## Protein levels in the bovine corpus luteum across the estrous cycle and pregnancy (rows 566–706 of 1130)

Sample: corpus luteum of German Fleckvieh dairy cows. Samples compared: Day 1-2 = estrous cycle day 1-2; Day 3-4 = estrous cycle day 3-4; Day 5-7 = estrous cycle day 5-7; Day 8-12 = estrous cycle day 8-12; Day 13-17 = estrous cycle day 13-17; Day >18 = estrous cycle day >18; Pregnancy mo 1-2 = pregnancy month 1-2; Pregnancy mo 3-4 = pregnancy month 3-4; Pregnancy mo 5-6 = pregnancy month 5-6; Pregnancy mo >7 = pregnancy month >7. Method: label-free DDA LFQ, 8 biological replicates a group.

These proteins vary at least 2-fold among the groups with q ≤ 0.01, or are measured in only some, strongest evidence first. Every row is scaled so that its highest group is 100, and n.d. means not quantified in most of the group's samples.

| gene name | protein name | Day 1-2 | Day 3-4 | Day 5-7 | Day 8-12 | Day 13-17 | Day >18 | Pregnancy mo 1-2 | Pregnancy mo 3-4 | Pregnancy mo 5-6 | Pregnancy mo >7 |
| --- | --- | --- | --- | --- | --- | --- | --- | --- | --- | --- | --- |
| EML2 | EMAP like 2 | 42 | 56 | 25 | 36 | 42 | 76 | 41 | 72 | 100 | 64 |
| PTGES3 | Prostaglandin E synthase 3 | 96 | 96 | 100 | 91 | 97 | 84 | 80 | 71 | 50 | 42 |
| S100A8 | Protein S100-A8 | 32 | 28 | 25 | 11 | n.d. | 100 | n.d. | 11 | n.d. | n.d. |
| STX7 | Syntaxin-7 | 34 | n.d. | 24 | 35 | 44 | 100 | 40 | 52 | 46 | 43 |
| UMPS | Uridine 5'-monophosphate synthase | 25 | 54 | 58 | 100 | 66 | 37 | 85 | 77 | 76 | 78 |
| ACADVL | Very long-chain specific acyl-CoA dehydrogenase, mitochondrial | 36 | 36 | 42 | 37 | 34 | 70 | 44 | 63 | 72 | 100 |
| SNAP23 | Synaptosomal-associated protein | n.d. | n.d. | 38 | 42 | 52 | n.d. | 48 | 53 | 89 | 100 |
| TUBA1C | Tubulin alpha-1C chain | 78 | 100 | 78 | 30 | n.d. | n.d. | n.d. | n.d. | 39 | 68 |
| CCT3 | T-complex protein 1 subunit gamma | 78 | 97 | 100 | 64 | 50 | 69 | 55 | 44 | 45 | 48 |
| PLOD3 | procollagen-lysine 5-dioxygenase | 100 | 60 | 81 | 31 | n.d. | 32 | 15 | n.d. | n.d. | n.d. |
| NDUFV1 | NADH dehydrogenase [ubiquinone] flavoprotein 1, mitochondrial | 52 | 41 | 64 | 84 | 67 | 54 | 100 | 88 | 37 | 29 |
| MAPRE1 | Microtubule-associated protein RP/EB family member 1 | 77 | 72 | 69 | 66 | 83 | 100 | 60 | 59 | 34 | 42 |
| CTNNA1 | Catenin alpha-1 | 100 | 47 | 60 | 40 | 43 | 42 | 39 | 26 | 26 | 20 |
| ELAVL1 | ELAV-like protein | 100 | 75 | 83 | 67 | 67 | 77 | 61 | 55 | 50 | 42 |
| RTRAF | RNA transcription, translation and transport factor protein | 100 | 90 | 90 | 86 | 77 | 71 | 76 | 74 | 44 | 51 |
| LGALS3BP | Galectin-3-binding protein | 100 | 86 | 69 | 43 | 49 | 25 | 44 | 51 | 62 | 54 |
| BANF1 | Barrier-to-autointegration factor | 11 | 17 | 21 | 19 | 12 | 100 | 23 | 32 | 41 | 40 |
| RBM4 | RNA-binding protein 4 | 100 | 67 | 69 | 54 | 59 | 58 | 38 | 33 | n.d. | n.d. |
| GART | Trifunctional purine biosynthetic protein adenosine-3 | 77 | 100 | 94 | 48 | 32 | 23 | 39 | 24 | 29 | 26 |
| ILK | Scaffold protein ILK | 80 | 68 | 63 | 41 | 22 | 100 | 67 | 72 | n.d. | n.d. |
| CD9 | CD9 antigen | 36 | 34 | n.d. | n.d. | n.d. | 46 | 49 | 75 | 100 | 86 |
| EFEMP1 | EGF containing fibulin extracellular matrix protein 1 | 30 | 30 | 14 | 27 | 43 | 100 | 18 | 19 | n.d. | 11 |
| PTGR3 | Prostaglandin reductase-3 | n.d. | n.d. | 31 | 34 | n.d. | n.d. | 40 | 68 | 68 | 100 |
| IDH3A | Isocitrate dehydrogenase [NAD] subunit alpha, mitochondrial | 40 | 43 | 39 | 45 | 41 | 37 | 51 | 47 | 94 | 100 |
| MDH1 | Malate dehydrogenase, cytoplasmic | 47 | 63 | 64 | 95 | 96 | 38 | 81 | 78 | 93 | 100 |
| SNRPF | Small nuclear ribonucleoprotein F | 92 | 100 | 97 | 64 | 77 | 75 | 44 | 58 | 45 | 34 |
| CMPK1 | UMP-CMP kinase | 40 | 49 | 54 | 75 | 100 | 53 | 81 | 79 | 73 | 78 |
| RPL7A | Large ribosomal subunit protein eL8 | 98 | 100 | 92 | 39 | 38 | 41 | n.d. | n.d. | 64 | 65 |
| TNS1 | Tensin-1 | n.d. | n.d. | n.d. | 26 | 35 | 30 | 74 | 100 | 67 | 86 |
| SRRT | Serrate RNA effector molecule homolog | 100 | 66 | 54 | 36 | 47 | 57 | 30 | 25 | n.d. | n.d. |
| ATL3 | ATL3 protein | 55 | 55 | 50 | 49 | 27 | 38 | 66 | 55 | 100 | 99 |
| MARCKS | Myristoylated alanine-rich C-kinase substrate | 62 | 100 | 64 | 49 | 44 | 53 | 31 | n.d. | 35 | n.d. |
| LUM | Lumican | 26 | 19 | 18 | 19 | 19 | 100 | 16 | 15 | 16 | 24 |
| AKR1A1 | Aldo-keto reductase family 1 member A1 | 41 | 51 | 54 | 96 | 69 | 85 | 73 | 81 | 92 | 100 |
| LONP1 | Lon protease homolog, mitochondrial | 48 | 37 | 47 | 93 | 70 | 27 | 100 | 89 | 63 | 82 |
| TRAP1 | Heat shock protein 75 kDa, mitochondrial | 48 | 33 | 43 | 46 | 31 | 35 | 54 | 52 | 77 | 100 |
| RPL31 | Large ribosomal subunit protein eL31 | 100 | 82 | 66 | 36 | 39 | 35 | 39 | 41 | 42 | 37 |
| WDR1 | WD repeat-containing protein 1 | 87 | 86 | 82 | 48 | 34 | 100 | 44 | 47 | 61 | 60 |
| APCS | Serum amyloid P-component | 47 | 100 | 72 | 35 | 60 | 30 | 50 | 45 | 27 | 25 |
| CFI | Complement factor I | 70 | 100 | 97 | 65 | 70 | 66 | 74 | 68 | 48 | 38 |
| VDAC2 | Non-selective voltage-gated ion channel VDAC2 | 38 | 33 | 35 | 36 | 32 | 32 | 53 | 65 | 48 | 100 |
| STAT1 | Signal transducer and activator of transcription | 52 | 45 | 46 | 47 | 22 | 79 | 46 | 51 | 100 | 42 |
| FBP1 | Fructose-1,6-bisphosphatase 1 | 19 | 25 | 25 | 61 | 80 | 55 | 83 | 100 | 57 | 80 |
| GPX1 | Glutathione peroxidase 1 | 74 | 81 | 76 | 85 | 92 | 100 | 67 | 51 | 36 | 68 |
| SEPTIN2 | Septin-2 | 90 | 75 | 76 | 68 | 65 | 100 | 68 | 61 | 45 | 38 |
| COX5A | Cytochrome c oxidase subunit 5A, mitochondrial | 44 | 39 | 48 | 59 | 68 | 58 | 100 | 95 | 52 | 46 |
| ACO1 | Cytoplasmic aconitate hydratase | 21 | 16 | 27 | 37 | 24 | 100 | 42 | 42 | 56 | 52 |
| F9 | Coagulation factor IX | 29 | 34 | 34 | 34 | 46 | 94 | 41 | 58 | 98 | 100 |
| RUVBL1 | RuvB-like helicase | 100 | 78 | 84 | 58 | 43 | 70 | 47 | 45 | n.d. | n.d. |
| HSP90AA1 | Heat shock protein HSP 90-alpha | 87 | 100 | 86 | 71 | 56 | 65 | 49 | 49 | 66 | 57 |
| YWHAQ | 14-3-3 protein theta | 88 | 100 | 84 | 69 | 58 | 69 | 48 | 43 | 80 | 70 |
| VAMP3 | Vesicle-associated membrane protein 3 | 64 | 62 | 63 | 57 | 50 | 46 | 64 | 67 | 100 | 99 |
| TUBA1B | Tubulin alpha-1B chain | 92 | 100 | 84 | 54 | 39 | 61 | 53 | 58 | 56 | 53 |
| NAPA | NSF attachment protein alpha | 79 | 81 | 91 | 85 | 68 | 41 | 69 | 63 | 97 | 100 |
| TMOD3 | Tropomodulin 3 | 59 | 54 | 66 | 75 | 100 | 79 | 90 | 72 | 43 | 48 |
| NDUFS3 | NADH dehydrogenase [ubiquinone] iron-sulfur protein 3, mitochondrial | 48 | 42 | 59 | 83 | 76 | 62 | 100 | 97 | 50 | 56 |
| DIABLO | Direct IAP-binding protein with low pI | 41 | 35 | 42 | 70 | 83 | 59 | 74 | 89 | 100 | 84 |
| MMUT | Methylmalonyl-CoA mutase, mitochondrial | n.d. | n.d. | n.d. | 30 | 26 | n.d. | 58 | 100 | 60 | 84 |
| SLC25A13 | Solute carrier family 25 member 13 | 26 | n.d. | n.d. | n.d. | n.d. | n.d. | 18 | 33 | 31 | 100 |
| COX6A1 | Cytochrome c oxidase subunit 6A1, mitochondrial | 39 | n.d. | 34 | 65 | 54 | 71 | 90 | 100 | 54 | n.d. |
| IDI1 | isopentenyl-diphosphate Delta-isomerase | 26 | 30 | 49 | 88 | 100 | 18 | 61 | 43 | 66 | 58 |
| CNPY4 | Protein canopy homolog 4 | 38 | 43 | 43 | 77 | 94 | 52 | 100 | 94 | 71 | 75 |
| RPS8 | Small ribosomal subunit protein eS8 | 55 | 100 | 72 | 43 | 47 | 33 | 44 | 39 | 58 | 52 |
| M6PR | Cation-dependent mannose-6-phosphate receptor | 56 | 46 | 48 | 54 | 43 | 48 | 55 | 69 | 100 | 79 |
| TUFM | Elongation factor Tu, mitochondrial | 39 | 40 | 45 | 93 | 68 | 50 | 100 | 95 | 58 | 55 |
| EIF3K | Eukaryotic translation initiation factor 3 subunit K | 92 | 100 | 96 | 60 | 58 | 54 | 51 | 46 | 57 | 53 |
| ACSL4 | long-chain-fatty-acid--CoA ligase | 51 | 39 | 38 | 35 | 29 | n.d. | 73 | 90 | 100 | 78 |
| MTARC2 | Mitochondrial amidoxime reducing component 2 | n.d. | n.d. | n.d. | 21 | n.d. | n.d. | 39 | 68 | 63 | 100 |
| MYH10 | Myosin-10 | 43 | 28 | 31 | 20 | 20 | 100 | 29 | 11 | 21 | 8 |
| YWHAZ | 14-3-3 protein zeta/delta | 98 | 100 | 89 | 75 | 70 | 87 | 47 | 52 | 78 | 66 |
| UBE2V2 | Ubiquitin-conjugating enzyme E2 variant 2 | 48 | 55 | 60 | 90 | 100 | 73 | 77 | 73 | 80 | 75 |
| TOMM70 | Translocase of outer mitochondrial membrane 70 | 63 | 46 | 55 | 54 | 54 | 36 | 85 | 95 | 90 | 100 |
| RPS23 | Small ribosomal subunit protein uS12 | 100 | 93 | 87 | 29 | n.d. | n.d. | 35 | n.d. | 55 | 47 |
| ALDH18A1 | Delta-1-pyrroline-5-carboxylate synthase | 86 | 93 | 100 | 48 | 36 | 48 | 68 | 41 | 25 | 50 |
| SELENBP1 | Methanethiol oxidase | 27 | 27 | 42 | 48 | 56 | 56 | 53 | 87 | 99 | 100 |
| HNRNPH1 | Heteroous nuclear ribonucleoprotein H1 | 89 | 83 | 85 | 76 | 85 | 100 | 71 | 67 | 48 | 47 |
| RPL23A | Large ribosomal subunit protein uL23 | 100 | 84 | 78 | 41 | 37 | 43 | 44 | 32 | 72 | 57 |
| EEF1B | Elongation factor 1-beta | 94 | 100 | 98 | 85 | 94 | 83 | 80 | 74 | 50 | 54 |
| HNRNPD | Heterogeneous nuclear ribonucleoprotein D | 100 | 80 | 82 | 77 | 86 | 75 | 70 | 61 | 49 | 48 |
| GORASP2 | Golgi reassembly stacking protein 2 | 46 | 47 | 56 | 85 | 93 | 77 | 100 | 87 | 90 | 80 |
| GUSB | Beta-glucuronidase | 23 | 24 | 24 | 52 | 63 | 100 | 45 | 48 | 28 | 40 |
| TMSB4 | Thymosin beta-4 | 39 | 51 | 45 | 64 | 95 | 100 | 50 | 50 | 57 | 48 |
| NIBAN2 | Niban apoptosis regulator 2 | 94 | 98 | 84 | 84 | 36 | 100 | 83 | 88 | 40 | 26 |
| RAN | GTP-binding nuclear protein Ran | 94 | 100 | 89 | 62 | 42 | 65 | 48 | 41 | 61 | 62 |
| F2 | Prothrombin | 100 | 90 | 92 | 33 | 44 | 55 | 41 | 37 | 59 | 64 |
| NUCB1 | Nucleobindin-1 | 40 | 35 | 43 | 66 | 100 | 39 | 87 | 93 | 85 | 79 |
| GNPDA1 | Glucosamine-6-phosphate deaminase 1 | n.d. | n.d. | n.d. | 23 | 22 | 100 | 18 | 19 | 26 | 32 |
| BLVRB | Flavin reductase (NADPH) | 33 | 41 | 34 | 66 | 55 | 52 | 72 | 72 | 73 | 100 |
| RDX | Radixin | 55 | 54 | 66 | 66 | 100 | 25 | 62 | 68 | 39 | 42 |
| UGP2 | UTP--glucose-1-phosphate uridylyltransferase | 48 | 57 | 49 | 61 | 48 | 62 | 61 | 62 | 100 | 95 |
| MIX23 | Protein MIX23 | 41 | 33 | 42 | 64 | 100 | 45 | 74 | 79 | 60 | 70 |
| HNRPC | Heterogeneous nuclear ribonucleoprotein C (C1/C2) | 100 | 69 | 78 | 57 | 62 | 42 | 69 | 66 | 41 | 27 |
| FOLH1B | Folate hydrolase 1B | n.d. | n.d. | n.d. | 20 | 5 | n.d. | 15 | n.d. | 100 | 24 |
| ABCB1 | ATP binding cassette subfamily B member 1 | 36 | 19 | 33 | 40 | 36 | n.d. | 58 | 69 | 100 | 87 |
| SLC25A24 | Mitochondrial adenyl nucleotide antiporter SLC25A24 | 34 | n.d. | 27 | n.d. | 21 | 60 | 42 | 57 | 34 | 100 |
| NPC1 | NPC intracellular cholesterol transporter 1 | 71 | 36 | 44 | 57 | 63 | 44 | 66 | 57 | 100 | 80 |
| GNB2 | Guanine nucleotide-binding protein G(I)/G(S)/G(T) subunit beta-2 | 94 | 75 | 77 | 50 | 42 | 100 | 54 | 58 | 85 | 78 |
| ATP5MG | ATP synthase F(0) complex subunit g, mitochondrial | 41 | 37 | 53 | 49 | 40 | 48 | 78 | 100 | 50 | 70 |
| TUBB5 | Tubulin beta-5 chain | 96 | 100 | 94 | 59 | 38 | 74 | 52 | 49 | 39 | 37 |
| F13A1 | Coagulation factor XIII A chain | 12 | 11 | 8 | 8 | n.d. | 100 | n.d. | n.d. | n.d. | n.d. |
| PBDC1 | Polysaccharide biosynthesis domain containing 1 | 75 | 67 | 78 | 77 | 75 | 100 | 65 | 53 | 40 | 46 |
| RPS9 | Small ribosomal subunit protein uS4 | 57 | 100 | 83 | 38 | n.d. | 69 | 34 | 27 | 63 | 64 |
| BIN1 | Bridging integrator 1 | 39 | 39 | 44 | 86 | 84 | 59 | 98 | 100 | 52 | 63 |
| CYC1 | Cytochrome c1, heme protein, mitochondrial | 26 | 28 | 32 | 42 | 39 | 31 | 57 | 66 | 40 | 100 |
| GC | Vitamin D-binding protein | 70 | 100 | 75 | 59 | 73 | 59 | 43 | 42 | 55 | 52 |
| PDLIM5 | PDZ and LIM domain 5 | 36 | 36 | 37 | 53 | 75 | 51 | 89 | 100 | 50 | 51 |
| TBCB | Tubulin-folding cofactor B | 44 | 51 | 58 | 68 | 100 | 57 | 62 | 50 | 42 | 43 |
| TAGLN | Transgelin | 33 | 46 | 28 | 34 | 47 | 100 | 28 | 34 | 40 | 35 |
| MATR3 | Matrin 3 | 100 | 64 | 66 | 37 | 33 | 53 | 39 | 42 | 36 | 29 |
| SNX2 | Sorting nexin-2 | 44 | 41 | 49 | 100 | 82 | 74 | 87 | 98 | 81 | 88 |
| LMAN1 | Lectin, mannose binding 1 | 83 | 74 | 71 | 48 | 44 | 47 | 64 | 55 | 84 | 100 |
| PPIA | Peptidyl-prolyl cis-trans isomerase A | 49 | 53 | 75 | 83 | 100 | 64 | 76 | 67 | 49 | 47 |
| ATP2A2 | Calcium-transporting ATPase | 100 | 88 | 74 | 52 | 30 | 60 | 55 | 53 | 84 | 75 |
| FGB | Fibrinogen beta chain | 80 | 100 | 82 | 44 | 47 | 22 | 30 | 27 | 19 | 41 |
| HPRT1 | Hypoxanthine-guanine phosphoribosyltransferase | 71 | 88 | 100 | 78 | 79 | 68 | 74 | 79 | 31 | 49 |
| PRKAR2A | cAMP-dependent protein kinase type II-alpha regulatory subunit | 50 | 42 | 47 | 71 | 73 | 94 | 78 | 90 | 100 | 95 |
| HNRNPA2B1 | Heterogeneous nuclear ribonucleoproteins A2/B1 | 100 | 79 | 91 | 69 | 83 | 75 | 78 | 67 | 46 | 43 |
| TXNRD2 | Thioredoxin reductase 2, mitochondrial | n.d. | n.d. | n.d. | 34 | 37 | n.d. | 44 | 55 | 95 | 100 |
| GSN | Gelsolin | 56 | 56 | 57 | 63 | 93 | 100 | 78 | 69 | 46 | 49 |
| SAFB | SAFB protein | 100 | 63 | 82 | 72 | 74 | 99 | 65 | 59 | 40 | 40 |
| RPS29 | Small ribosomal subunit protein uS14 | 97 | 100 | 45 | n.d. | n.d. | n.d. | n.d. | n.d. | 35 | n.d. |
| GUK1 | Guanylate kinase | n.d. | 27 | 27 | 82 | 100 | 49 | 97 | 64 | 63 | 56 |
| DBNL | Drebrin-like protein | 50 | 51 | 51 | 65 | 82 | 100 | 64 | 59 | 46 | 58 |
| STMN1 | Stathmin | 79 | 100 | 79 | 42 | 35 | 65 | n.d. | n.d. | n.d. | n.d. |
| CREG1 | Cellular repressor of E1A stimulateds 1 | n.d. | 37 | 41 | 62 | 100 | 96 | 53 | 81 | 70 | 72 |
| UQCRH | Cytochrome b-c1 complex subunit 6, mitochondrial | 31 | 30 | 38 | 54 | 75 | 39 | 79 | 79 | 47 | 100 |
| LMAN2 | LMAN2 protein | 62 | 53 | 53 | 55 | 43 | 61 | 59 | 64 | 100 | 99 |
| NDUFA9 | NADH dehydrogenase [ubiquinone] 1 alpha subcomplex subunit 9, mitochondrial | 51 | 27 | 47 | 55 | 30 | 78 | 100 | 98 | n.d. | n.d. |
| COX17 | Cytochrome c oxidase copper chaperone COX17 | n.d. | 36 | 38 | 100 | 99 | n.d. | 69 | 70 | 64 | 84 |
| HINT1 | Adenosine 5'-monophosphoramidase HINT1 | 36 | 47 | 49 | 76 | 100 | 53 | 80 | 77 | 62 | 70 |
| RHOG | Ras homolog family member G | 48 | 40 | 36 | 31 | n.d. | 100 | 32 | 32 | 38 | 43 |
| TM7SF2 | Delta(14)-sterol reductase TM7SF2 | n.d. | n.d. | n.d. | 79 | 62 | 46 | 96 | 78 | 100 | 93 |
| PPT1 | Palmitoyl-protein thioesterase 1 | n.d. | n.d. | n.d. | 22 | 21 | 100 | 21 | 32 | 28 | 34 |
| NUMA1 | Nuclear mitotic apparatus protein 1 | 19 | 7 | 16 | 25 | 42 | 100 | 61 | 79 | n.d. | n.d. |
| SCPEP1 | Carboxypeptidase | n.d. | n.d. | n.d. | n.d. | n.d. | 100 | 23 | n.d. | 36 | 41 |
| MSN | Moesin | 80 | 83 | 76 | 63 | 57 | 100 | 51 | 54 | 47 | 51 |
| PTK7 | Protein tyrosine kinase 7 (inactive) | 100 | 53 | 38 | n.d. | n.d. | 34 | n.d. | n.d. | n.d. | n.d. |
| CRIP1 | Cysteine-rich protein 1 | 45 | 49 | 45 | 41 | 61 | 33 | 100 | 76 | 27 | 44 |
| VIM | Vimentin | 38 | 37 | 45 | 64 | 100 | 60 | 70 | 60 | 52 | 47 |
| ALB | Albumin | 73 | 100 | 72 | 59 | 64 | 72 | 41 | 44 | 69 | 53 |
| PLCD1 | 1-phosphatidylinositol 4,5-bisphosphate phosphodiesterase delta-1 | n.d. | n.d. | 41 | 42 | 39 | 16 | 56 | 100 | 31 | 40 |